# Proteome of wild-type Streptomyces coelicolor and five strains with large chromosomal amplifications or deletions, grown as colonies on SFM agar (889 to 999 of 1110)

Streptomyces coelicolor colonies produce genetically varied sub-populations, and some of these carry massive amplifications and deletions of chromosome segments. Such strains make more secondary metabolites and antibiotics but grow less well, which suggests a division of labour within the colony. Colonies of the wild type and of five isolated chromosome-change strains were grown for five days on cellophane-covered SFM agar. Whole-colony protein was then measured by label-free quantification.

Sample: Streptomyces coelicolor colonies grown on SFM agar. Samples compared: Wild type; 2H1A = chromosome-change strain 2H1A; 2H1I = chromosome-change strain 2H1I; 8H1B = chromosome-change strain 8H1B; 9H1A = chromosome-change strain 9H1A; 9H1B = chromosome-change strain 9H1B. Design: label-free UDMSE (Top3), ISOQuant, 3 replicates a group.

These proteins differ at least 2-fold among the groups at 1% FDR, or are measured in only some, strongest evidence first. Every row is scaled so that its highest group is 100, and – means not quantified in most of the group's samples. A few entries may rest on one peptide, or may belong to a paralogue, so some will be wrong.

- SCO6607 SAM-dependent methyltransferase — Wild type = –, 2H1A = 100, 2H1I = 44, 8H1B = 73, 9H1A = 42, 9H1B = 86
- SCO2666 Serine/threonine-protein kinase PknG — Wild type = 65, 2H1A = 100, 2H1I = 29, 8H1B = 45, 9H1A = 30, 9H1B = 46
- pkaB Serine/threonine-protein kinase PkaB — Wild type = –, 2H1A = –, 2H1I = 100, 8H1B = 26, 9H1A = –, 9H1B = 25
- SCO4303 Transcriptional regulator — Wild type = 100, 2H1A = 77, 2H1I = 73, 8H1B = 92, 9H1A = 37, 9H1B = 71
- SCO3830 — Wild type = 52, 2H1A = 30, 2H1I = 22, 8H1B = 68, 9H1A = 100, 9H1B = 37
- SCO5142 Secreted protein — Wild type = 83, 2H1A = 73, 2H1I = 43, 8H1B = 63, 9H1A = 32, 9H1B = 100
- SCO1585 Histidine phosphatase family protein — Wild type = –, 2H1A = –, 2H1I = 100, 8H1B = 33, 9H1A = 29, 9H1B = 39
- SCO4559 Electron transfer oxidoreductase — Wild type = 73, 2H1A = 34, 2H1I = 100, 8H1B = 43, 9H1A = 86, 9H1B = 44
- SCO2370 DUF3052 domain-containing protein — Wild type = 100, 2H1A = 76, 2H1I = 49, 8H1B = 95, 9H1A = 44, 9H1B = 76
- SCO4043 Type II toxin-antitoxin system VapB family antitoxin — Wild type = 100, 2H1A = 52, 2H1I = 41, 8H1B = 65, 9H1A = 33, 9H1B = 46
- SCO2285 Oxidoreductase — Wild type = 41, 2H1A = 49, 2H1I = 100, 8H1B = 84, 9H1A = 99, 9H1B = 84
- ackA Acetate kinase — Wild type = 100, 2H1A = 87, 2H1I = 54, 8H1B = 67, 9H1A = 50, 9H1B = 73
- mqnD 1,4-dihydroxy-6-naphtoate synthase — Wild type = 45, 2H1A = 43, 2H1I = 100, 8H1B = 61, 9H1A = 100, 9H1B = 51
- SCO6206 Putative hydroxypyruvate isomerase — Wild type = 41, 2H1A = 100, 2H1I = 50, 8H1B = 72, 9H1A = 51, 9H1B = 83
- SCO1247 Methyltransferase type 11 domain-containing protein — Wild type = 100, 2H1A = 65, 2H1I = –, 8H1B = 43, 9H1A = –, 9H1B = 49
- SCO4593 NAD(P)-binding domain-containing protein — Wild type = 100, 2H1A = 96, 2H1I = 61, 8H1B = 58, 9H1A = 47, 9H1B = 57
- fbpC Fe(3+) ions import ATP-binding protein FbpC — Wild type = 46, 2H1A = 68, 2H1I = 73, 8H1B = 73, 9H1A = 100, 9H1B = 58
- SCO3385 L-allo-threonine aldolase — Wild type = 100, 2H1A = 63, 2H1I = 53, 8H1B = 40, 9H1A = 59, 9H1B = 49
- SCO3951 Luciferase-like domain-containing protein — Wild type = 100, 2H1A = 51, 2H1I = 48, 8H1B = 41, 9H1A = 62, 9H1B = 45
- SCO2490 Dehydrogenase (Putative secreted protein) — Wild type = 30, 2H1A = 69, 2H1I = 71, 8H1B = 31, 9H1A = 100, 9H1B = 29
- SCO1591 3-hydroxyacyl-CoA dehydrogenase — Wild type = 46, 2H1A = 66, 2H1I = 75, 8H1B = 58, 9H1A = 100, 9H1B = 47
- SCO4589 Aminopeptidase (Putative secreted protein) — Wild type = 100, 2H1A = 54, 2H1I = 38, 8H1B = 64, 9H1A = –, 9H1B = 39
- SCO2387 — Wild type = 72, 2H1A = 72, 2H1I = 48, 8H1B = 97, 9H1A = 43, 9H1B = 100
- SCO0498 L-lysine N6-monooxygenase MbtG — Wild type = 100, 2H1A = 47, 2H1I = 62, 8H1B = 35, 9H1A = 51, 9H1B = 43
- fabH1 Beta-ketoacyl-[acyl-carrier-protein] synthase III 1 — Wild type = 47, 2H1A = 60, 2H1I = 62, 8H1B = 92, 9H1A = 76, 9H1B = 100
- tig Trigger factor — Wild type = 50, 2H1A = 57, 2H1I = 84, 8H1B = 71, 9H1A = 100, 9H1B = 78
- SCO5854 Thiosulfate sulfurtransferase — Wild type = 79, 2H1A = 79, 2H1I = 46, 8H1B = 85, 9H1A = 52, 9H1B = 100
- SCO3548 Anti-sigma factor — Wild type = –, 2H1A = 100, 2H1I = 26, 8H1B = 76, 9H1A = 33, 9H1B = 87
- SCO0143 Membrane protein — Wild type = 41, 2H1A = –, 2H1I = 100, 8H1B = 41, 9H1A = –, 9H1B = –
- SCO4179 Ferric nitrobindin-like protein — Wild type = 100, 2H1A = 70, 2H1I = 57, 8H1B = 52, 9H1A = 44, 9H1B = 52
- SCO0401 Aminotransferase — Wild type = 48, 2H1A = 100, 2H1I = 48, 8H1B = 73, 9H1A = 53, 9H1B = 73
- SCO1423 Glycosyl transferase — Wild type = 100, 2H1A = 48, 2H1I = 61, 8H1B = 66, 9H1A = 68, 9H1B = 65
- SCO3856 Peptidyl-prolyl cis-trans isomerase — Wild type = 100, 2H1A = 82, 2H1I = 58, 8H1B = 64, 9H1A = 40, 9H1B = 84
- SCO2787 DUF4429 domain-containing protein — Wild type = 66, 2H1A = 43, 2H1I = 90, 8H1B = 59, 9H1A = 100, 9H1B = 48
- SCO2769 Acetolactate synthase — Wild type = 80, 2H1A = 68, 2H1I = 90, 8H1B = 46, 9H1A = 100, 9H1B = 46
- SCO2373 — Wild type = 44, 2H1A = 45, 2H1I = 81, 8H1B = 42, 9H1A = 100, 9H1B = 47
- hisN Histidinol-phosphatase — Wild type = 61, 2H1A = 48, 2H1I = 84, 8H1B = 61, 9H1A = 100, 9H1B = 61
- SCO5819 Sporulation transcription factor, WhiH — Wild type = 100, 2H1A = 45, 2H1I = –, 8H1B = 70, 9H1A = –, 9H1B = 62
- SCO2695 Sulfatase-modifying factor enzyme-like domain-containing protein — Wild type = 43, 2H1A = 69, 2H1I = 79, 8H1B = 72, 9H1A = 100, 9H1B = 63
- SCO6531 ATP/GTP binding protein — Wild type = 100, 2H1A = 69, 2H1I = 70, 8H1B = 72, 9H1A = 49, 9H1B = 68
- SCO1629 — Wild type = 100, 2H1A = 53, 2H1I = –, 8H1B = –, 9H1A = –, 9H1B = –
- SCO3824 ABC-type xenobiotic transporter — Wild type = 48, 2H1A = 90, 2H1I = 100, 8H1B = 79, 9H1A = 93, 9H1B = 69
- SCO2487 — Wild type = 100, 2H1A = 59, 2H1I = –, 8H1B = 45, 9H1A = –, 9H1B = 46
- SCO3197 1-phosphofructokinase — Wild type = 48, 2H1A = 70, 2H1I = 86, 8H1B = 81, 9H1A = 83, 9H1B = 100
- SCO6517 UvrABC system protein A — Wild type = 49, 2H1A = 67, 2H1I = 89, 8H1B = 54, 9H1A = 100, 9H1B = 50
- SCO2546 Adenine deaminase — Wild type = 38, 2H1A = 50, 2H1I = 95, 8H1B = 67, 9H1A = 100, 9H1B = 32
- SCO0797 Integral membrane protein — Wild type = 41, 2H1A = 62, 2H1I = 72, 8H1B = 85, 9H1A = 100, 9H1B = 80
- SCO4239 Small membrane protein — Wild type = 100, 2H1A = 54, 2H1I = –, 8H1B = 73, 9H1A = –, 9H1B = 54
- dxs1 1-deoxy-D-xylulose-5-phosphate synthase 1 — Wild type = 48, 2H1A = 71, 2H1I = 79, 8H1B = 79, 9H1A = 100, 9H1B = 91
- SCO4681 Short chain dehydrogenase — Wild type = 61, 2H1A = 57, 2H1I = 100, 8H1B = 29, 9H1A = 25, 9H1B = 28
- SCO4742 — Wild type = 69, 2H1A = 51, 2H1I = 53, 8H1B = 100, 9H1A = 39, 9H1B = 78
- SCO5988 DUF6299 domain-containing protein — Wild type = 100, 2H1A = 42, 2H1I = –, 8H1B = 38, 9H1A = –, 9H1B = 39
- SCO4048 FAD-binding FR-type domain-containing protein — Wild type = 67, 2H1A = 100, 2H1I = 87, 8H1B = 77, 9H1A = 46, 9H1B = 69
- SCO5261 Malate oxidoreductase — Wild type = 100, 2H1A = 48, 2H1I = 49, 8H1B = 75, 9H1A = 49, 9H1B = 86
- SCO4628 Uncharacterized HTH-type transcriptional regulator SCO4628 — Wild type = 100, 2H1A = 95, 2H1I = 48, 8H1B = 68, 9H1A = 50, 9H1B = 83
- ectB Diaminobutyrate--2-oxoglutarate transaminase — Wild type = 89, 2H1A = 72, 2H1I = 54, 8H1B = 37, 9H1A = 100, 9H1B = 34
- SCO1843 Secreted protein — Wild type = 100, 2H1A = 68, 2H1I = 33, 8H1B = 95, 9H1A = –, 9H1B = 82
- SCO2847 Oxidoreductase — Wild type = 39, 2H1A = 100, 2H1I = 48, 8H1B = 55, 9H1A = 96, 9H1B = 60
- SCO5702 Lipoprotein — Wild type = 100, 2H1A = 80, 2H1I = 33, 8H1B = 83, 9H1A = 45, 9H1B = 62
- SCO4890 — Wild type = 42, 2H1A = 51, 2H1I = 100, 8H1B = 42, 9H1A = 94, 9H1B = 52
- SCO4117 Membrane protein — Wild type = 70, 2H1A = 33, 2H1I = –, 8H1B = 32, 9H1A = 100, 9H1B = 34
- SCO2017 Amino acid decarboxylase — Wild type = 65, 2H1A = 46, 2H1I = 100, 8H1B = 44, 9H1A = 88, 9H1B = 44
- rpsR1 Small ribosomal subunit protein bS18A — Wild type = 44, 2H1A = 53, 2H1I = 86, 8H1B = 68, 9H1A = 100, 9H1B = 66
- SCO2590 Glycosyltransferase — Wild type = 49, 2H1A = 56, 2H1I = 92, 8H1B = 80, 9H1A = 100, 9H1B = 87
- SCO3193 P1 family peptidase — Wild type = 100, 2H1A = 67, 2H1I = 38, 8H1B = 79, 9H1A = 46, 9H1B = 80
- SCO6225 Secreted protein — Wild type = 100, 2H1A = 58, 2H1I = 96, 8H1B = 44, 9H1A = 77, 9H1B = 70
- SCO1924 SUF system FeS cluster assembly SufBD core domain-containing protein — Wild type = 49, 2H1A = 72, 2H1I = 100, 8H1B = 85, 9H1A = 76, 9H1B = 94
- SCO6310 Cytochrome P450 — Wild type = 100, 2H1A = 58, 2H1I = –, 8H1B = 31, 9H1A = –, 9H1B = 38
- bldN ECF RNA polymerase sigma factor BldN — Wild type = 72, 2H1A = 100, 2H1I = 41, 8H1B = 68, 9H1A = 51, 9H1B = 63
- SCO1900 Integral membrane sugar transport protein — Wild type = 38, 2H1A = 53, 2H1I = 42, 8H1B = 97, 9H1A = 61, 9H1B = 100
- SCO1530 HIT domain-containing protein — Wild type = 47, 2H1A = 46, 2H1I = 100, 8H1B = 66, 9H1A = 83, 9H1B = 65
- SCO2153 Secreted protein — Wild type = 85, 2H1A = 100, 2H1I = –, 8H1B = 45, 9H1A = –, 9H1B = 53
- SCO3102 — Wild type = 83, 2H1A = 94, 2H1I = 58, 8H1B = 100, 9H1A = 43, 9H1B = 79
- SCO0399 Membrane protein — Wild type = 80, 2H1A = 66, 2H1I = 100, 8H1B = 41, 9H1A = 95, 9H1B = 53
- SCO3346 Transcriptional regulator — Wild type = 71, 2H1A = 100, 2H1I = 84, 8H1B = 87, 9H1A = 34, 9H1B = 84
- SCO3577 Ion-transporting ATPase — Wild type = 37, 2H1A = 59, 2H1I = 100, 8H1B = 63, 9H1A = 73, 9H1B = 78
- SCO5319 16.7 kDa protein in whiE locus — Wild type = 100, 2H1A = 31, 2H1I = –, 8H1B = 55, 9H1A = –, 9H1B = 58
- SCO5492 Oxidoreductase — Wild type = 84, 2H1A = 100, 2H1I = 66, 8H1B = 87, 9H1A = 50, 9H1B = 66
- SCO1507 Integral membrane protein — Wild type = 100, 2H1A = 87, 2H1I = 52, 8H1B = 90, 9H1A = 49, 9H1B = 81
- psd Phosphatidylserine decarboxylase proenzyme — Wild type = 100, 2H1A = 54, 2H1I = 36, 8H1B = 53, 9H1A = 57, 9H1B = 44
- SCO2103 — Wild type = 100, 2H1A = 45, 2H1I = 32, 8H1B = –, 9H1A = –, 9H1B = 37
- SCO2413 Secreted protein — Wild type = –, 2H1A = 42, 2H1I = 53, 8H1B = –, 9H1A = 100, 9H1B = –
- SCO6754 Glycerol dehydrogenase — Wild type = 67, 2H1A = 40, 2H1I = 100, 8H1B = 44, 9H1A = 93, 9H1B = 48
- SCO1933 Uncharacterized protein — Wild type = 100, 2H1A = 88, 2H1I = 54, 8H1B = 94, 9H1A = 42, 9H1B = 78
- glgE1 Alpha-1,4-glucan:maltose-1-phosphate maltosyltransferase 1 — Wild type = 100, 2H1A = 50, 2H1I = 56, 8H1B = 60, 9H1A = 48, 9H1B = 58
- SCO0296 Transcriptional regulator — Wild type = 41, 2H1A = 51, 2H1I = 100, 8H1B = 40, 9H1A = –, 9H1B = 41
- SCO5250 — Wild type = 100, 2H1A = 46, 2H1I = –, 8H1B = 44, 9H1A = –, 9H1B = 41
- SCO1092 VOC domain-containing protein — Wild type = 49, 2H1A = 87, 2H1I = 32, 8H1B = 54, 9H1A = 34, 9H1B = 100
- SCO1443 Riboflavin synthase — Wild type = –, 2H1A = –, 2H1I = 47, 8H1B = –, 9H1A = 100, 9H1B = –
- SCO5566 ATP-dependent DNA helicase RecG — Wild type = 65, 2H1A = 100, 2H1I = 51, 8H1B = 57, 9H1A = 68, 9H1B = 48
- SCO1521 Probable transcriptional regulatory protein SCO1521 — Wild type = 52, 2H1A = 43, 2H1I = 100, 8H1B = 59, 9H1A = 96, 9H1B = 62
- SCO2816 Luciferase-like domain-containing protein — Wild type = 100, 2H1A = 40, 2H1I = 62, 8H1B = 54, 9H1A = 46, 9H1B = 64
- SCO7267 VOC domain-containing protein — Wild type = 41, 2H1A = 100, 2H1I = –, 8H1B = –, 9H1A = –, 9H1B = –
- SCO2471 Secreted protein — Wild type = 100, 2H1A = 46, 2H1I = –, 8H1B = 39, 9H1A = –, 9H1B = 44
- SCO6952 RelA/SpoT domain-containing protein — Wild type = 36, 2H1A = 43, 2H1I = 96, 8H1B = 66, 9H1A = 100, 9H1B = 56
- SCO5497 Cupin type-2 domain-containing protein — Wild type = 48, 2H1A = 66, 2H1I = –, 8H1B = 100, 9H1A = –, 9H1B = 91
- SCO5354 — Wild type = 50, 2H1A = 77, 2H1I = 90, 8H1B = 70, 9H1A = 100, 9H1B = 78
- SCO1756 Uncharacterized protein — Wild type = 100, 2H1A = 42, 2H1I = –, 8H1B = 64, 9H1A = –, 9H1B = 74
- SCO5510 Dehydrogenase — Wild type = 50, 2H1A = 69, 2H1I = 100, 8H1B = 84, 9H1A = 100, 9H1B = 86
- SCO6286 Regulatory protein — Wild type = –, 2H1A = 100, 2H1I = 41, 8H1B = 73, 9H1A = 45, 9H1B = 66
- SCO1931 Nucleotidyltransferase — Wild type = 100, 2H1A = 37, 2H1I = –, 8H1B = –, 9H1A = –, 9H1B = –
- SCO6648 Dehydrogenase — Wild type = 100, 2H1A = 83, 2H1I = 77, 8H1B = 67, 9H1A = 49, 9H1B = 76
- SCO2105 Transcriptional regulatory protein — Wild type = 47, 2H1A = 69, 2H1I = 89, 8H1B = 86, 9H1A = 84, 9H1B = 100
- SCO5169 ATP-binding protein — Wild type = 59, 2H1A = 56, 2H1I = 58, 8H1B = 70, 9H1A = 46, 9H1B = 100
- SCO4412 Regulatory protein — Wild type = 100, 2H1A = 43, 2H1I = –, 8H1B = –, 9H1A = –, 9H1B = –
- SCO0771 Nuclear transport factor 2 family protein — Wild type = 82, 2H1A = 89, 2H1I = 35, 8H1B = 90, 9H1A = 62, 9H1B = 100
- SCO2190 TIGR01777 family protein — Wild type = 100, 2H1A = 74, 2H1I = 52, 8H1B = 82, 9H1A = 37, 9H1B = 77
- SCO0767 SpoIIE family protein phosphatase — Wild type = 100, 2H1A = 82, 2H1I = 34, 8H1B = 64, 9H1A = 50, 9H1B = 62
- SCO5200 Membrane protein — Wild type = 100, 2H1A = 78, 2H1I = 80, 8H1B = 96, 9H1A = 48, 9H1B = 89
- SCO6169 Regulatory protein — Wild type = 100, 2H1A = 84, 2H1I = 49, 8H1B = 69, 9H1A = 59, 9H1B = 76
- SCO6224 Secreted protein — Wild type = 100, 2H1A = 47, 2H1I = 83, 8H1B = 58, 9H1A = 71, 9H1B = 51